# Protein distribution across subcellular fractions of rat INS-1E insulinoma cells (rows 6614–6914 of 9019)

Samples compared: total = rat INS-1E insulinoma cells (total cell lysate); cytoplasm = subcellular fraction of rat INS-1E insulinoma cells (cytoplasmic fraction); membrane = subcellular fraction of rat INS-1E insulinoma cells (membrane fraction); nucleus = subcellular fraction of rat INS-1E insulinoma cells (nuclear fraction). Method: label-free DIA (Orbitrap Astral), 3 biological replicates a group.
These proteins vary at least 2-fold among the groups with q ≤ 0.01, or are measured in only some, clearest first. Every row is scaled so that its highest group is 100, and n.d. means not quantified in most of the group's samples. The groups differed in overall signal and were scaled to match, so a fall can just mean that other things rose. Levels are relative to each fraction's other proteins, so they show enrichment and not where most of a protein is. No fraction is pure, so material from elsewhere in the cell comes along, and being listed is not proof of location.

| gene name | description | total | cytoplasm | membrane | nucleus |
| --- | --- | --- | --- | --- | --- |
| Mme | Neprilysin | 23 | n.d. | 27 | 100 |
| Irgm2 | Immunity-related GTPase family M member 2 | 64 | 38 | 100 | 31 |
| Znf384 | Zinc finger protein 384 | 35 | n.d. | 100 | 38 |
| Homer3 | Homer protein homolog 3 | 40 | 85 | 30 | 100 |
| Nfatc2ip | NFATC2-interacting protein | 82 | 100 | 94 | 29 |
| Rragc | Ras-related GTP-binding protein | 36 | 45 | 30 | 100 |
| Rps6ka2 | Ribosomal protein S6 kinase | 33 | 52 | 25 | 100 |
| Dctd | Deoxycytidylate deaminase | 27 | 100 | n.d. | n.d. |
| Zfp688 | Zinc finger protein 688 | 55 | 21 | 98 | 100 |
| Tlcd4 | TLC domain containing 4 | 41 | n.d. | 100 | 28 |
| Fnip2 | Folliculin interacting protein 2 | 50 | 100 | 30 | 87 |
| Bcap29 | B-cell receptor-associated protein | 65 | n.d. | 100 | 34 |
| Map2k5 | Dual specificity mitogen-activated protein kinase kinase 5 | 33 | 100 | n.d. | n.d. |
| Gemin4 | Gem (nuclear organelle) associated protein 4 | 50 | 30 | 89 | 100 |
| Elf3 | ETS-related transcription factor Elf-3 | 30 | 28 | 43 | 100 |
| Flvcr1 | Choline/ethanolamine transporter FLVCR1 | 30 | n.d. | 37 | 100 |
| Clspn | Claspin | 37 | 26 | 31 | 100 |
| Ptdss2 | Phosphatidylserine synthase 2 | 39 | n.d. | 100 | 24 |
| Tmem126a | Transmembrane protein 126A | 39 | n.d. | 66 | 100 |
| Aldh1a1 | Aldehyde dehydrogenase 1A1 | 32 | 100 | n.d. | n.d. |
| Uba52 | Ubiquitin-ribosomal protein eL40 fusion protein | 67 | 100 | 23 | 70 |
| Pgap3 | Post-GPI attachment to proteins factor 3 | 45 | n.d. | 100 | 24 |
| Glmp | Glycosylated lysosomal membrane protein | 35 | n.d. | 100 | 50 |
| A0ABK0LR25 | Uncharacterized protein | 28 | 100 | n.d. | 18 |
| Pprc1 | PPARG related coactivator 1 | 24 | n.d. | 32 | 100 |
| Prpf19 | Pre-mRNA-processing factor 19 | 32 | 43 | 49 | 100 |
| Mterf3 | Transcription termination factor 3, mitochondrial | 37 | n.d. | 100 | 25 |
| Tenm2 | Teneurin transmembrane protein 2 | 55 | 24 | 92 | 100 |
| Gprc5b | G protein-coupled receptor, class C, group 5, member B | 67 | 31 | 91 | 100 |
| Tanc2 | Tetratricopeptide repeat, ankyrin repeat and coiled-coil containing 2 | 38 | 31 | 34 | 100 |
| Entpd5 | Ectonucleoside triphosphate diphosphohydrolase 5 | 45 | n.d. | 100 | 28 |
| Med31 | Mediator of RNA polymerase II transcription subunit 31 | 80 | 26 | 100 | 77 |
| Mon1b | Vacuolar fusion protein MON1 homolog | 63 | 100 | 76 | 34 |
| Cntnap4 | Contactin associated protein family member 4 | 52 | 29 | 100 | 86 |
| Jak1 | Tyrosine-protein kinase | 55 | 26 | 100 | 65 |
| Bicd2 | BICD cargo adaptor 2 | 61 | 100 | 29 | 80 |
| Zfp92 | ZFP92 zinc finger protein | 35 | 27 | 25 | 100 |
| Ermp1 | Endoplasmic reticulum metallopeptidase 1 | 55 | n.d. | 100 | 38 |
| Ttc17 | Tetratricopeptide repeat protein 17 | 38 | n.d. | 100 | 39 |
| Pex2 | Peroxisome biogenesis factor 2 | 36 | n.d. | 100 | 28 |
| Rras | Ras-related protein R-Ras | 39 | n.d. | 89 | 100 |
| Slc30a7 | Zinc transporter 7 | 42 | n.d. | 100 | 52 |
| Cyb5r4 | Cytochrome b5 reductase 4 | 31 | 100 | n.d. | n.d. |
| G3bp1 | Ras GTPase-activating protein-binding protein 1 | 51 | 27 | 100 | 69 |
| Hspg2 | Basement membrane-specific heparan sulfate proteoglycan core protein | 20 | n.d. | 19 | 100 |
| Garre1 | Granule associated Rac and RHOG effector 1 | 55 | 100 | 31 | 43 |
| Scml2 | Scm polycomb group protein like 2 | 28 | n.d. | 65 | 100 |
| Metrnl | Meteorin-like protein | 18 | n.d. | 48 | 100 |
| Rtf1 | RNA polymerase-associated protein RTF1 homolog | 100 | 99 | 99 | 31 |
| Ncoa2 | Nuclear receptor coactivator | 85 | 100 | 39 | 28 |
| Ssh1 | protein-serine/threonine phosphatase | 30 | 100 | n.d. | 33 |
| Wrap73 | WD repeat containing, antisense to TP73 | 28 | 55 | 31 | 100 |
| Dclk1 | Serine/threonine-protein kinase DCLK1 | 49 | 65 | 100 | 28 |
| Osgepl1 | tRNA N6-adenosine threonylcarbamoyltransferase, mitochondrial | 46 | n.d. | 100 | 29 |
| Commd1 | COMM domain-containing protein 1 | 80 | 27 | 100 | 26 |
| Tle4 | TLE family member 4, transcriptional corepressor | 70 | 100 | 37 | 30 |
| Cep83 | Centrosomal protein of 83 kDa | 22 | 34 | n.d. | 100 |
| Ercc6 | DNA excision repair protein ERCC-6 | 47 | 29 | 100 | 89 |
| Gli4 | GLI family zinc finger 4 | 21 | 30 | 34 | 100 |
| Mapk8ip1 | C-Jun-amino-terminal kinase-interacting protein 1 | 47 | 100 | 32 | 99 |
| Aplp2 | Amyloid beta precursor like protein 2 | 40 | n.d. | 100 | 49 |
| Chac2 | Putative glutathione-specific gamma-glutamylcyclotransferase 2 | 32 | 100 | n.d. | n.d. |
| Ndufa7 | NADH dehydrogenase [ubiquinone] 1 alpha subcomplex subunit 7 | 40 | n.d. | 60 | 100 |
| Rraga | Ras-related GTP-binding protein A | 49 | 100 | 29 | 88 |
| Bbs1 | Bardet-Biedl syndrome 1 | 61 | 100 | 86 | 31 |
| Mrpl4 | Large ribosomal subunit protein uL4m | 40 | n.d. | 100 | 64 |
| Rps16 | Small ribosomal subunit protein uS9 | 47 | 31 | 61 | 100 |
| Dusp22 | Dual specificity phosphatase 22 | 72 | 100 | 55 | 27 |
| Dph7 | Diphthine methyltransferase | 29 | 100 | n.d. | n.d. |
| Esrp1 | Epithelial splicing regulatory protein 1 | 62 | 87 | 32 | 100 |
| C1qtnf6 | Complement C1q tumor necrosis factor-related protein 6 | 26 | n.d. | 28 | 100 |
| Spg21 | Maspardin | 52 | 31 | 100 | 29 |
| Agk | Acylglycerol kinase, mitochondrial | 36 | n.d. | 100 | 54 |
| Tdrkh | Tudor and KH domain containing | 41 | n.d. | 100 | 60 |
| Hepacam2 | HEPACAM family member 2 | 71 | 18 | 86 | 100 |
| Snx32 | Sorting nexin | 13 | 100 | n.d. | n.d. |
| Tdg | G/T mismatch-specific thymine DNA glycosylase | 44 | 100 | 45 | 36 |
| Pygo2 | Pygopus family PHD finger 2 | 53 | 100 | 24 | n.d. |
| Lrrc20 | Leucine rich repeat containing 20 | 25 | 100 | n.d. | n.d. |
| Map3k9 | Mitogen-activated protein kinase kinase kinase | 21 | n.d. | 25 | 100 |
| Rad1 | Cell cycle checkpoint protein RAD1 | 67 | 100 | 33 | 25 |
| Commd10 | COMM domain containing 10 | 62 | 47 | 100 | 22 |
| Nsmf | NMDA receptor synaptonuclear signaling and neuronal migration factor | 26 | n.d. | n.d. | 100 |
| Prelid3b | PRELI domain containing protein 3B | 39 | n.d. | 100 | 20 |
| Cryzl2 | Quinone oxidoreductase-like protein 2 | 30 | n.d. | 100 | 32 |
| Strap | Serine-threonine kinase receptor-associated protein | 49 | 100 | 25 | 30 |
| Sesn3 | Sestrin 3 | 42 | 100 | 24 | 35 |
| Paqr4 | Progestin and adipoQ receptor family member 4 | 37 | n.d. | 100 | 25 |
| Hdx | Highly divergent homeobox | 21 | n.d. | 29 | 100 |
| Rragd | Ras-related GTP-binding protein | 46 | 85 | 32 | 100 |
| Mrps14 | Mitochondrial ribosomal protein S14 | 41 | n.d. | 100 | 27 |
| Hps5 | Hermansky-Pudlak syndrome 5 protein homolog | 54 | 100 | 33 | 28 |
| LOC102548286 | Peroxisomal biogenesis factor 19 | 23 | 100 | 18 | n.d. |
| Fam193a | Family with sequence similarity 193, member A | 58 | 30 | 100 | 87 |
| Rb1cc1 | RB1-inducible coiled-coil protein 1 | 49 | 100 | 43 | 31 |
| Hmox1 | Heme oxygenase 1 | 39 | n.d. | 100 | 24 |
| Med23 | Mediator of RNA polymerase II transcription subunit 23 | 39 | 32 | 65 | 100 |
| Tut7 | RNA uridylyltransferase | 51 | 100 | 39 | 32 |
| Snap91 | Synaptosome associated protein 91 | 48 | 100 | 30 | 55 |
| Lmbr1 | Limb development membrane protein 1 | 45 | n.d. | 100 | 27 |
| Rita1 | RBPJ-interacting and tubulin-associated protein 1 | 24 | n.d. | 21 | 100 |
| Scn3b | Sodium channel regulatory subunit beta-3 | 33 | n.d. | 53 | 100 |
| Mrps12 | Small ribosomal subunit protein uS12m | 45 | n.d. | 100 | 28 |
| Zcrb1 | Zinc finger CCHC-type and RNA-binding motif-containing protein 1 | 31 | n.d. | 38 | 100 |
| Cnot11 | CCR4-NOT transcription complex subunit 11 | 54 | 33 | 100 | 88 |
| Zfp239l1 | Zinc finger protein 239 like 1 | 21 | n.d. | 24 | 100 |
| Trim5 | Tripartite motif-containing 5 | 40 | 25 | 31 | 100 |
| Irf2bp1 | Interferon regulatory factor 2 binding protein 1 | 61 | 20 | 100 | 60 |
| Thoc2l | THO complex subunit 2 | 31 | n.d. | 100 | 42 |
| Prr36 | Proline rich 36 | 53 | 100 | 47 | 30 |
| Acadsb | Short/branched chain specific acyl-CoA dehydrogenase, mitochondrial | 36 | n.d. | 100 | 27 |
| Abhd17a | Alpha/beta hydrolase domain-containing protein 17A | 54 | n.d. | 100 | 38 |
| Eif1ad | Probable RNA-binding protein EIF1AD | 26 | 100 | n.d. | n.d. |
| Entr1 | Endosome-associated-trafficking regulator 1 | 20 | 17 | 26 | 100 |
| Dipk1b | Divergent protein kinase domain 1B | 34 | n.d. | 100 | 29 |
| Cat | Catalase | 75 | 45 | 100 | 27 |
| Klhdc8a | Kelch domain containing 8A | 33 | 36 | 49 | 100 |
| Nsg1 | Neuronal vesicle trafficking-associated protein 1 | 41 | n.d. | 100 | 21 |
| Rab35 | Ras-related protein Rab-35 | 53 | 27 | 75 | 100 |
| Mrpl33 | Large ribosomal subunit protein bL33m | 35 | n.d. | 100 | 30 |
| Rpl21l1 | Large ribosomal subunit protein eL21 | 34 | 22 | 42 | 100 |
| Nrf1 | Nuclear respiratory factor 1 | 33 | 29 | 60 | 100 |
| Socs6 | Suppressor of cytokine signaling 6 | 54 | 100 | 27 | 37 |
| Rbfa | Ribosome binding factor A | 32 | n.d. | 100 | 61 |
| Kcnab3 | Voltage-gated potassium channel subunit beta-3 | 51 | 100 | 41 | 25 |
| Rnaset2 | Ribonuclease T2 | 62 | 13 | 100 | 26 |
| Sdcbp | Syntenin-1 | 61 | 99 | 30 | 100 |
| Snu13l1 | NHP2-like protein 1 | 30 | 29 | 40 | 100 |
| Mis12 | Protein MIS12 homolog | 38 | 44 | 20 | 100 |
| Ndufaf6 | NADH dehydrogenase (ubiquinone) complex I, assembly factor 6 | 33 | n.d. | 80 | 100 |
| M6pr | Cation-dependent mannose-6-phosphate receptor | 83 | 26 | 100 | 56 |
| Ppp1cb | Serine/threonine-protein phosphatase PP1-beta catalytic subunit | 44 | 83 | 30 | 100 |
| Prelid1 | PRELI domain containing 1 | 29 | n.d. | 100 | 32 |
| Baz2b | Bromodomain adjacent to zinc finger domain, 2B | 35 | n.d. | 69 | 100 |
| Twnk | Twinkle mtDNA helicase | 42 | 26 | 100 | 85 |
| Tnrc6a | Trinucleotide repeat containing adaptor 6A | 42 | 26 | 40 | 100 |
| Lysmd4 | LysM and putative peptidoglycan-binding domain-containing protein 4 | 57 | 23 | 100 | 28 |
| Ap4m1 | AP-4 complex subunit mu-1 | 58 | 100 | 26 | 37 |
| Sp4 | Sp4 transcription factor | 25 | 45 | 100 | 31 |
| Ncoa4 | Nuclear receptor coactivator 4 | 36 | 75 | 29 | 100 |
| Slc38a9 | Neutral amino acid transporter 9 | 21 | n.d. | 20 | 100 |
| Rpusd3 | RNA pseudouridine synthase D3 | 31 | n.d. | 100 | 31 |
| Pcdhb16 | Protocadherin beta 17 | 41 | n.d. | 100 | 63 |
| Prag1 | Inactive tyrosine-protein kinase PRAG1 | 48 | 100 | 30 | 84 |
| Ttll1 | Polyglutamylase complex subunit TTLL1 | 27 | 30 | 36 | 100 |
| Sms | Spermine synthase | 38 | 100 | n.d. | n.d. |
| Whr1 | Serine/threonine kinase 19 | 40 | 31 | 100 | 40 |
| Slc35f6 | Solute carrier family 35 member F6 | 35 | n.d. | 97 | 100 |
| Sap30l | Histone deacetylase complex subunit SAP30L | 31 | n.d. | 50 | 100 |
| Elmod2 | ELMO domain containing 2 | 40 | n.d. | 100 | 29 |
| Mast1 | Microtubule-associated serine/threonine-protein kinase 1 | 52 | 100 | 28 | 58 |
| Fjx1 | Four-jointed box kinase 1 | 20 | n.d. | 27 | 100 |
| Eml1 | Echinoderm microtubule-associated protein-like 1 | 49 | 49 | 100 | 32 |
| Srxn1 | Sulfiredoxin-1 | 26 | 100 | n.d. | n.d. |
| Cd320 | CD320 antigen | 14 | n.d. | 34 | 100 |
| Plk1 | Serine/threonine-protein kinase PLK | 31 | 33 | 51 | 100 |
| Zfp568 | Zinc finger protein 568 | 18 | n.d. | n.d. | 100 |
| Myo1a | Unconventional myosin-Ia | 24 | 32 | n.d. | 100 |
| Rpl13 | Large ribosomal subunit protein eL13 | 37 | 25 | 48 | 100 |
| Mapk4 | Mitogen-activated protein kinase 4 | 59 | 100 | 18 | 40 |
| Dip2b | Disco-interacting protein 2 homolog B | 57 | 100 | 64 | 32 |
| Maneal | Mannosidase, endo-alpha-like | 60 | 12 | 100 | 47 |
| Wdr26 | WD repeat-containing protein 26 | 60 | 100 | 32 | 39 |
| Zfyve26 | Zinc finger FYVE domain-containing protein 26 | 43 | 30 | 100 | 32 |
| Dtwd1 | tRNA-uridine aminocarboxypropyltransferase 1 | 23 | 100 | n.d. | n.d. |
| Rps9 | Small ribosomal subunit protein uS4 | 36 | 28 | 49 | 100 |
| Ngly1 | Peptide-N(4)-(N-acetyl-beta-glucosaminyl)asparagine amidase | 60 | 100 | 37 | 33 |
| Natd1 | Protein NATD1 | 31 | 100 | n.d. | n.d. |
| Isg20l1 | Interferon stimulated exonuclease gene 20 like 1 | 32 | n.d. | 50 | 100 |
| Gemin8 | Gem (nuclear organelle) associated protein 8 | 49 | 27 | 96 | 100 |
| Vps9d1 | VPS9 domain containing 1 | 34 | 100 | 23 | 98 |
| Kctd18 | Potassium channel tetramerization domain containing 18 | 37 | 18 | 100 | 31 |
| Tmtc4 | Protein O-mannosyl-transferase TMTC4 | 46 | n.d. | 100 | 30 |
| Mrps17 | Mitochondrial ribosomal protein S17 | 39 | n.d. | 100 | 62 |
| Znf335 | Zinc finger protein 335 | 30 | 27 | 28 | 100 |
| Parp12 | Protein mono-ADP-ribosyltransferase PARP12 | 56 | 100 | 31 | 38 |
| Laptm4a | Lysosomal-associated transmembrane protein 4A | 61 | n.d. | 100 | 17 |
| Dhx58 | RNA helicase | 50 | 100 | 39 | 37 |
| Uqcrb | Cytochrome b-c1 complex subunit 7 | 32 | n.d. | 30 | 100 |
| Sec24c | SEC24 homolog C, COPII coat complex component | 60 | 81 | 29 | 100 |
| Cpa2 | Carboxypeptidase A4 | 60 | 20 | 100 | 25 |
| Adss1 | Adenylosuccinate synthetase isozyme 1 | 26 | 100 | n.d. | n.d. |
| Rad51 | DNA repair protein RAD51 homolog | 52 | 100 | 30 | 39 |
| Dbp | D site-binding protein | 20 | n.d. | n.d. | 100 |
| GLTP | Glycolipid transfer protein | 32 | 100 | n.d. | n.d. |
| Zbtb6 | Zinc finger and BTB domain containing 6 | 21 | n.d. | 37 | 100 |
| Scaper | S-phase cyclin A-associated protein in the ER | 54 | 32 | 100 | 66 |
| Fadd | FAS-associated death domain protein | 28 | 100 | n.d. | n.d. |
| Mcrip2 | MAPK regulated co-repressor interacting protein 2 | 29 | 100 | 26 | 20 |
| Mrps30 | Mitochondrial ribosomal protein S30 | 48 | n.d. | 100 | 37 |
| Fam98a | Protein FAM98A | 42 | 32 | 83 | 100 |
| Prkar1b | cAMP-dependent protein kinase type I-beta regulatory subunit | 34 | 31 | 42 | 100 |
| Lrrc73 | Leucine-rich repeat-containing protein 73 | 32 | n.d. | 50 | 100 |
| Nsrp1 | Nuclear speckle splicing regulatory protein 1 | 39 | n.d. | 100 | 99 |
| Foxred2 | FAD-dependent oxidoreductase domain containing 2 | 52 | n.d. | 100 | 32 |
| Lrfn1 | Leucine-rich repeat and fibronectin type III domain-containing protein 1 | 47 | 24 | 95 | 100 |
| Taf11l1 | Transcription initiation factor TFIID subunit 11 | 35 | 17 | 78 | 100 |
| Slc35b4 | Solute carrier family 35 member B4 | 38 | n.d. | 100 | 29 |
| Mtfmt | Methionyl-tRNA formyltransferase, mitochondrial | 28 | n.d. | 100 | 26 |
| Hexim2 | HEXIM P-TEFb complex subunit 2 | 32 | 33 | 73 | 100 |
| Znf740 | Zinc finger protein 740 | 42 | n.d. | 82 | 100 |
| Rgs12 | Regulator of G-protein signaling 12 | 39 | 47 | 33 | 100 |
| Ammecr1 | AMMECR nuclear protein 1 | 46 | 100 | 29 | 38 |
| Fbrsl1 | Fibrosin-like 1 | 24 | 27 | 44 | 100 |
| Mrps21 | Mitochondrial ribosomal protein S21 | 32 | n.d. | 100 | 26 |
| Mrpl37 | Large ribosomal subunit protein mL37 | 50 | n.d. | 100 | 41 |
| Ascc3 | Activating signal cointegrator 1 complex subunit 3 | 45 | 30 | 100 | 50 |
| Pex14 | Peroxisomal membrane protein PEX14 | 44 | n.d. | 100 | 26 |
| Gde1 | Glycerophosphodiester phosphodiesterase 1 | 62 | n.d. | 100 | 30 |
| Trip4 | Thyroid hormone receptor interactor 4 | 50 | 31 | 100 | 35 |
| Mrps22 | Mitochondrial ribosomal protein S22 | 35 | n.d. | 100 | 30 |
| Hcn2 | Potassium/sodium hyperpolarization-activated cyclic nucleotide-gated channel 2 | 40 | n.d. | 100 | 30 |
| Mrps11 | Mitochondrial ribosomal protein S11 | 35 | n.d. | 100 | 40 |
| Helz2 | 3'-5' exoribonuclease HELZ2 | 44 | 25 | 51 | 100 |
| Kctd5 | BTB/POZ domain-containing protein KCTD5 | 62 | 100 | 30 | 51 |
| Nopchap1 | NOP protein chaperone 1 | 43 | 100 | 15 | n.d. |
| Enox2 | Ecto-NOX disulfide-thiol exchanger 2 | 32 | 33 | 22 | 100 |
| Plek2 | Pleckstrin-2 | 46 | 100 | 25 | 29 |
| Rab29 | Ras-related protein Rab-7L1 | 34 | n.d. | 100 | 30 |
| Ift56 | Intraflagellar transport protein 56 | 47 | 100 | 33 | 53 |
| Ankrd50 | Ankyrin repeat domain containing 50 | 56 | 100 | 32 | 46 |
| Adgrg1 | Adhesion G-protein coupled receptor G1 | 47 | 26 | 100 | 54 |
| Hikeshi | Protein Hikeshi | 32 | 100 | n.d. | n.d. |
| Sort1 | Sortilin | 72 | 26 | 100 | 75 |
| Mfsd14b | Hippocampus abundant transcript-like protein 1 | 49 | n.d. | 100 | 20 |
| Gsta4 | Glutathione S-transferase alpha-4 | 28 | 100 | n.d. | n.d. |
| Timm17b | Translocase of inner mitochondrial membrane 17b | 25 | n.d. | 54 | 100 |
| Zbtb8os | Protein archease | 36 | 100 | n.d. | n.d. |
| P2ry1 | P2Y purinoceptor 1 | 46 | n.d. | 100 | 30 |
| Cep250 | Centrosomal protein 250 | 35 | 78 | 30 | 100 |
| Itgb3bp | Centromere protein R | 31 | n.d. | 29 | 100 |
| Slx1b | Structure-specific endonuclease subunit SLX1 | 26 | n.d. | 47 | 100 |
| Jph1 | Junctophilin | 30 | n.d. | 58 | 100 |
| Tmem229a | Transmembrane protein 229A | 59 | n.d. | 100 | 17 |
| Stx2 | Syntaxin-2 | 34 | n.d. | 37 | 100 |
| Man2a2 | Alpha-mannosidase | 42 | n.d. | 100 | 45 |
| Snap23 | Synaptosomal-associated protein 23 | 59 | 17 | 100 | 90 |
| Nradd | Death domain-containing membrane protein NRADD | 24 | n.d. | 36 | 100 |
| Slc35a5 | Solute carrier family 35, member A5 | 48 | n.d. | 100 | 30 |
| Ercc1 | ERCC excision repair 1, endonuclease non-catalytic subunit | 39 | 29 | 46 | 100 |
| Zfp619l1 | Zinc finger protein 619 like 1 | 58 | 100 | 34 | 55 |
| Grk6 | G protein-coupled receptor kinase | 51 | 28 | 100 | 34 |
| Sac3d1 | SAC3 domain containing 1 | 38 | 100 | 24 | 58 |
| Myorg | Myogenesis-regulating glycosidase | 29 | n.d. | 38 | 100 |
| H6pd | GDH/6PGL endoplasmic bifunctional protein | 54 | n.d. | 100 | 36 |
| Sez6 | Seizure related 6 homolog | 62 | 10 | 100 | 67 |
| Zmat5 | Zinc finger, matrin type 5 | 26 | n.d. | 37 | 100 |
| Ankrd39 | Ankyrin repeat domain 39 | 22 | 100 | n.d. | n.d. |
| Ung | Uracil-DNA glycosylase | 46 | 28 | 100 | 28 |
| Fancc | Fanconi anemia group C protein homolog | 24 | 27 | 23 | 100 |
| Tmem59 | Transmembrane protein 59 | 37 | n.d. | 100 | 62 |
| Rpusd4 | Pseudouridylate synthase RPUSD4, mitochondrial | 30 | n.d. | 74 | 100 |
| Lztr1 | Leucine zipper like post translational regulator 1 | 41 | 53 | 29 | 100 |
| Atg13 | Autophagy-related protein 13 | 54 | 100 | 33 | 29 |
| Bloc1s1 | Biogenesis of lysosome-related organelles complex 1 subunit 1 | 64 | 100 | 50 | 27 |
| Edem1 | alpha-1,2-Mannosidase | 37 | n.d. | 100 | 27 |
| Rpl35al10 | Large ribosomal subunit protein eL33 | 57 | 27 | 59 | 100 |
| Oxtr | Oxytocin receptor | 60 | n.d. | 100 | 28 |
| Vwa2 | von Willebrand factor A domain containing 2 | 24 | n.d. | 37 | 100 |
| Tfap4 | Transcription factor AP-4 | 29 | n.d. | 34 | 100 |
| Mphosph9 | M-phase phosphoprotein 9 | 24 | 46 | n.d. | 100 |
| Paqr9 | Progestin and adipoQ receptor family member 9 | 37 | n.d. | 100 | 26 |
| Timm21 | Mitochondrial import inner membrane translocase subunit Tim21 | 40 | n.d. | 100 | 92 |
| Cacna1h | Calcium voltage-gated channel subunit alpha1 H | 38 | n.d. | 100 | 39 |
| Ticrr | TOPBP1-interacting checkpoint and replication regulator | 32 | n.d. | 61 | 100 |
| Slc25a19 | Solute carrier family 25 member 19 | 42 | n.d. | 100 | 36 |
| Pccb | Propionyl-CoA carboxylase beta chain, mitochondrial | 57 | n.d. | 100 | 30 |
| Nmt2 | Glycylpeptide N-tetradecanoyltransferase | 77 | 75 | 100 | 34 |
| Dpy19l4 | Dpy-19 like 4 | 40 | n.d. | 100 | 29 |
| Rhbdd2 | Rhomboid domain containing 2 | 34 | n.d. | 100 | 32 |
| Dhx29 | ATP-dependent RNA helicase DHX29 | 56 | 32 | 100 | 72 |
| Sirt7 | NAD-dependent protein deacetylase sirtuin-7 | 36 | n.d. | 72 | 100 |
| Tmem53 | Transmembrane protein 53 | 38 | n.d. | 100 | 18 |
| Pex13 | Peroxisomal membrane protein PEX13 | 54 | n.d. | 100 | 29 |
| Kat8 | Histone acetyltransferase KAT8 | 35 | 33 | 46 | 100 |
| Them4 | Acyl-coenzyme A thioesterase THEM4 | 77 | n.d. | 100 | 22 |
| Txndc16 | Thioredoxin domain containing 16 | 41 | n.d. | 100 | 25 |
| Ubn1 | Ubinuclein 1 | 28 | n.d. | 55 | 100 |
| Kcnd1 | A-type voltage-gated potassium channel KCND1 | 24 | n.d. | 33 | 100 |
| Pals1 | Protein PALS1 | 37 | 23 | 68 | 100 |
| Polr3f | DNA-directed RNA polymerase III subunit RPC6 | 81 | 100 | 47 | 31 |
| Xylb | Xylulose kinase | 29 | 100 | n.d. | n.d. |
| Ndor1 | NADPH-dependent diflavin oxidoreductase 1 | 31 | 100 | n.d. | n.d. |
| Gdf11 | Growth/differentiation factor 11 | 31 | n.d. | 55 | 100 |
| Fam20b | FAM20B, glycosaminoglycan xylosylkinase | 44 | n.d. | 100 | 84 |
| Pigg | Phosphatidylinositol glycan anchor biosynthesis, class G | 33 | n.d. | 100 | 31 |
| Zfp952 | Zinc finger protein 952 | 17 | n.d. | 21 | 100 |
| Acbd4 | Acyl-CoA binding domain containing 4 | 41 | n.d. | 100 | 27 |
| Tcf19 | Transcription factor 19 | 63 | 100 | n.d. | 16 |
| Smg8 | Nonsense-mediated mRNA decay factor SMG8 | 51 | 50 | 100 | 29 |
| Klhl9 | Kelch-like family member 9 | 47 | 87 | 31 | 100 |
| Tmem39b | Transmembrane protein 39B | 36 | n.d. | 100 | 32 |
| Fastk | Fas-activated serine/threonine kinase | 25 | n.d. | 47 | 100 |
| Rpl10 | Large ribosomal subunit protein uL16 | 48 | 29 | 57 | 100 |
| Arhgef37 | Rho guanine nucleotide exchange factor 37 | 56 | 100 | n.d. | 19 |
| Dnaja2 | DnaJ homolog subfamily A member 2 | 58 | 100 | 34 | 82 |
| Wrap53 | Telomerase Cajal body protein 1 | 44 | 27 | 43 | 100 |
| Gorasp2 | Golgi reassembly stacking protein 2 | 100 | 24 | 99 | 53 |
| Atf6 | Cyclic AMP-dependent transcription factor ATF-6 alpha | 33 | n.d. | 100 | 35 |
| Zfp236 | Zinc finger protein 236 | 27 | n.d. | 23 | 100 |
| Rnf146 | E3 ubiquitin-protein ligase RNF146 | 26 | 100 | n.d. | n.d. |